# Proteins of exosomes from four human breast cancer cell lines: MCF7, MDA-MB-231, MDA-MB-453 and ZR-75

Extracellular vesicles were isolated by serial ultracentrifugation from the conditioned medium of four breast cancer cell lines, each grown in exosome-depleted serum. The lines stand for major clinical subtypes: MCF7 for luminal A, ZR-75 for luminal B, MDA-MB-453 for HER2-enriched and MDA-MB-231 for triple-negative disease. Vesicle cargo tends to mirror the cell of origin, so differences between lines may point to subtype-specific circulating markers.

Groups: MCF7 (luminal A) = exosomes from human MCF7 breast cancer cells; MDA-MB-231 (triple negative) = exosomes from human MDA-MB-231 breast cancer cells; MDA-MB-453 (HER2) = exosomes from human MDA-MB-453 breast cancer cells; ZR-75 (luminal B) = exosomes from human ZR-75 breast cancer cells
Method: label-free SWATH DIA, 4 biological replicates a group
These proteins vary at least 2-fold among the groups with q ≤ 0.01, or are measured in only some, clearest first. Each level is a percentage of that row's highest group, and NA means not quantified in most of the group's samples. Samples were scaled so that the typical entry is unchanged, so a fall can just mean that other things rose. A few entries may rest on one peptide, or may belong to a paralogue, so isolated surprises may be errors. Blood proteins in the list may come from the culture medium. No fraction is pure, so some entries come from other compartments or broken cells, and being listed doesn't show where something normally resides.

gene name,name,MCF7 (luminal A),MDA-MB-231 (triple negative),MDA-MB-453 (HER2),ZR-75 (luminal B)
NT5E,5'-nucleotidase,12,100,<1,2
LGALS3BP,Galectin-3-binding protein,5,100,<1,8
S100A16,Protein S100-A16,6,2,100,74
S100A14,Protein S100-A14,5,1,100,85
EDIL3,EGF-like repeat and discoidin I-like domain-containing protein 3,<1,100,<1,<1
BASP1,Brain acid soluble protein 1,61,100,1,7
HLA-B,"HLA class I histocompatibility antigen, B alpha chain",5,100,2,5
CD44,CD44 antigen,16,100,2,4
ANXA1,Annexin A1,4,100,2,10
VIM,Vimentin,3,100,2,12
CA12,Carbonic anhydrase 12,66,5,100,68
TPBG,Trophoblast glycoprotein,100,22,3,22
FN1,Fibronectin,6,100,2,4
CKB,Creatine kinase B-type,1,4,100,7
SUSD2,Sushi domain-containing protein 2,3,3,100,5
EPCAM,Epithelial cell adhesion molecule,84,5,69,100
MFGE8,Lactadherin,24,100,2,8
LSR,Lipolysis-stimulated lipoprotein receptor,100,6,40,49
AGR2,Anterior gradient protein 2 homolog,60,3,12,100
BST2,Bone marrow stromal antigen 2,2,36,100,85
MSN,Moesin,8,100,4,10
PTX3,Pentraxin-related protein PTX3,3,100,2,3
NHERF1,Na(+)/H(+) exchange regulatory cofactor NHE-RF1,27,5,100,36
G6PD,Glucose-6-phosphate 1-dehydrogenase,13,6,100,20
ERBB2,Receptor tyrosine-protein kinase erbB-2,5,3,100,14
CRABP2,Cellular retinoic acid-binding protein 2,52,3,100,57
MUC5AC,Mucin-5AC,100,4,2,9
CTSD,Cathepsin D,17,24,7,100
GFRA1,GDNF family receptor alpha-1,100,11,5,16
HSPB1,Heat shock protein beta-1,100,12,7,69
SERINC5,Serine incorporator 5,100,5,4,26
MUC5B,Mucin-5B,100,8,4,10
CORO1B,Coronin-1B,12,10,100,34
MDH2,"Malate dehydrogenase, mitochondrial",55,42,2,100
RACGAP1,Rac GTPase-activating protein 1,63,6,100,14
ITGA3,Integrin alpha-3,19,100,24,10
ARPC5L,Actin-related protein 2/3 complex subunit 5-like protein,4,10,100,15
MUC1,Mucin-1,70,8,6,100
KRT8,"Keratin, type II cytoskeletal 8",70,11,48,100
CLCA2,Calcium-activated chloride channel regulator 2,10,15,100,19
TACSTD2,Tumor-associated calcium signal transducer 2,100,13,100,40
LDHB,L-lactate dehydrogenase B chain,6,100,5,15
DSTN,Destrin,15,12,100,20
EZR,Ezrin,11,18,100,38
GPRC5A,Retinoic acid-induced protein 3,100,17,6,39
ITGA2,Integrin alpha-2,13,100,15,16
CDCP1,CUB domain-containing protein 1,13,100,83,34
CTNNA1,Catenin alpha-1,87,10,24,100
ARPC4,Actin-related protein 2/3 complex subunit 4,14,35,100,29
LGALS1,Galectin-1,8,100,33,13
SLC7A5,Large neutral amino acids transporter small subunit 1,16,17,8,100
CLIC1,Chloride intracellular channel protein 1,20,84,100,19
SMPDL3B,Acid sphingomyelinase-like phosphodiesterase 3b,17,12,100,72
ITGB1,Integrin beta-1,18,100,24,16
MVP,Major vault protein,25,57,7,100
SLC7A2,Cationic amino acid transporter 2,100,56,6,31
SLC12A2,Solute carrier family 12 member 2,100,6,66,36
CCT3,T-complex protein 1 subunit gamma,7,100,23,32
PPIB,Peptidyl-prolyl cis-trans isomerase B,23,38,8,100
CTNND1,Catenin delta-1,100,12,41,97
PKP3,Plakophilin-3,14,9,100,19
IQGAP1,Ras GTPase-activating-like protein IQGAP1,20,14,100,23
TCP1,T-complex protein 1 subunit alpha,13,100,50,37
BSG,Basigin,94,100,17,46
FBP1,"Fructose-1,6-bisphosphatase 1",100,10,6,14
PROM2,Prominin-2,32,14,100,74
SLC3A2,Amino acid transporter heavy chain SLC3A2,31,19,22,100
ST14,Suppressor of tumorigenicity 14 protein,100,7,81,57
RAP2C,Ras-related protein Rap-2c,100,17,97,25
SLC2A1,"Solute carrier family 2, facilitated glucose transporter member 1",89,100,15,28
FLNA,Filamin-A,22,31,100,17
S100A9,Protein S100-A9,18,99,5,100
CLDN3,Claudin-3,100,10,27,28
ACTN1,Alpha-actinin-1,16,79,100,23
ANXA2,Annexin A2,17,100,46,41
CCT8,T-complex protein 1 subunit theta,17,100,60,59
SCARB1,Scavenger receptor class B member 1,100,21,15,92
GNAI3,Guanine nucleotide-binding protein G(i) subunit alpha-3,100,18,49,39
WASF2,Actin-binding protein WASF2,62,14,100,39
ANXA11,Annexin A11,100,100,13,52
ANXA6,Annexin A6,17,100,43,62
SDCBP,Syntenin-1,100,48,13,26
PRDX2,Peroxiredoxin-2,16,23,100,17
FAM234A,Protein FAM234A,100,9,67,30
MYL6,Myosin light polypeptide 6,20,18,100,25
CDH1,Cadherin-1,100,28,9,79
MARCKSL1,MARCKS-related protein,54,28,100,17
NIBAN2,Protein Niban 2,40,37,100,11
ARRDC1,Arrestin domain-containing protein 1,100,10,38,33
ENTPD2,Ectonucleoside triphosphate diphosphohydrolase 2,35,15,100,40
CAPZA1,F-actin-capping protein subunit alpha-1,21,22,100,21
PAFAH1B3,Platelet-activating factor acetylhydrolase IB subunit alpha1,14,24,100,27
KIF23,Kinesin-like protein KIF23,48,18,100,23
VPS37C,Vacuolar protein sorting-associated protein 37C,100,13,21,19
HRAS,GTPase HRas,50,37,100,21
KRT18,"Keratin, type I cytoskeletal 18",72,13,30,100
HSP90AA1,Heat shock protein HSP 90-alpha,23,100,96,41
STXBP3,Syntaxin-binding protein 3,100,21,71,24
AHCY,Adenosylhomocysteinase,19,77,100,61
THBS1,Thrombospondin-1,10,100,15,10
STOM,Stomatin,78,21,80,100
ARPC3,Actin-related protein 2/3 complex subunit 3,19,23,100,28
S100A8,Protein S100-A8,25,54,11,100
CYFIP1,Cytoplasmic FMR1-interacting protein 1,54,21,100,58
IGSF8,Immunoglobulin superfamily member 8,100,13,47,40
PGD,"6-phosphogluconate dehydrogenase, decarboxylating",19,18,100,27
ARPC5,Actin-related protein 2/3 complex subunit 5,18,44,100,20
IGSF3,Immunoglobulin superfamily member 3,100,17,41,43
LDHA,L-lactate dehydrogenase A chain,31,100,93,26
CD9,CD9 antigen,100,17,54,34
CFL1,Cofilin-1,31,23,100,22
RRAS,Ras-related protein R-Ras,74,100,20,73
ANXA5,Annexin A5,48,100,18,47
CCT7,T-complex protein 1 subunit eta,18,85,71,100
SRI,Sorcin,64,100,16,53
ALDOA,Fructose-bisphosphate aldolase A,43,22,100,25
VCP,Transitional endoplasmic reticulum ATPase,30,68,100,38
S100A11,Protein S100-A11,38,100,51,19
PDIA3,Protein disulfide-isomerase A3,20,39,27,100
MYH9,Myosin-9,22,82,100,62
CLU,Clusterin,78,15,56,100
LAMP2,Lysosome-associated membrane glycoprotein 2,45,100,29,87
PLXNB2,Plexin-B2,23,27,100,47
BAIAP2,BAR/IMD domain-containing adapter protein 2,89,21,100,76
KPNA2,Importin subunit alpha-1,38,19,100,19
GNA13,Guanine nucleotide-binding protein subunit alpha-13,80,31,100,47
RAB11B,Ras-related protein Rab-11B,100,65,42,29
PFN1,Profilin-1,53,100,47,22
BCAM,Basal cell adhesion molecule,90,21,100,84
HSP90AB1,Heat shock protein HSP 90-beta,30,100,88,30
AGRN,Agrin,24,35,100,54
ANXA7,Annexin A7,67,64,28,100
ANXA4,Annexin A4,58,38,28,100
PGAM1,Phosphoglycerate mutase 1,24,100,68,58
CCT4,T-complex protein 1 subunit delta,20,100,55,43
SLC25A5,ADP/ATP translocase 2,100,38,22,92
PCBP1,Poly(rC)-binding protein 1,65,98,100,25
RPL12,Large ribosomal subunit protein uL11,21,76,100,51
UBA52,Ubiquitin-ribosomal protein eL40 fusion protein,46,94,21,100
LAMP1,Lysosome-associated membrane glycoprotein 1,30,100,23,100
TUBB,Tubulin beta chain,27,100,74,35
EEF2,Elongation factor 2,40,55,100,28
GNB2,Guanine nucleotide-binding protein G(I)/G(S)/G(T) subunit beta-2,100,29,54,49
ITGB5,Integrin beta-5,100,27,26,27
TXN,Thioredoxin,33,100,26,32
F11R,Junctional adhesion molecule A,100,28,55,69
RAB21,Ras-related protein Rab-21,100,49,29,68
PDCD6,Programmed cell death protein 6,55,57,28,100
RAB8A,Ras-related protein Rab-8A,100,40,34,30
RAB13,Ras-related protein Rab-13,62,31,100,65
CD59,CD59 glycoprotein,42,100,31,38
PKM,Pyruvate kinase PKM,50,100,41,39
GDI2,Rab GDP dissociation inhibitor beta,71,99,100,39
WDR1,WD repeat-containing protein 1,35,73,100,71
SLC1A5,Neutral amino acid transporter B(0),83,37,37,100
GNB1,Guanine nucleotide-binding protein G(I)/G(S)/G(T) subunit beta-1,100,47,93,43

Vesicles from MDA-MB-231 stand out for mesenchymal and migration-related proteins such as vimentin, CD44, fibronectin, annexin A1, moesin and pentraxin 3, while the epithelial adhesion molecule EPCAM and the luminal protein AGR2 are low in them. The HER2 receptor ERBB2 peaks in MDA-MB-453 vesicles, consistent with that line's subtype. An ultracentrifugation pellet holds a mix of small vesicles and co-sedimenting material, not purely exosomes.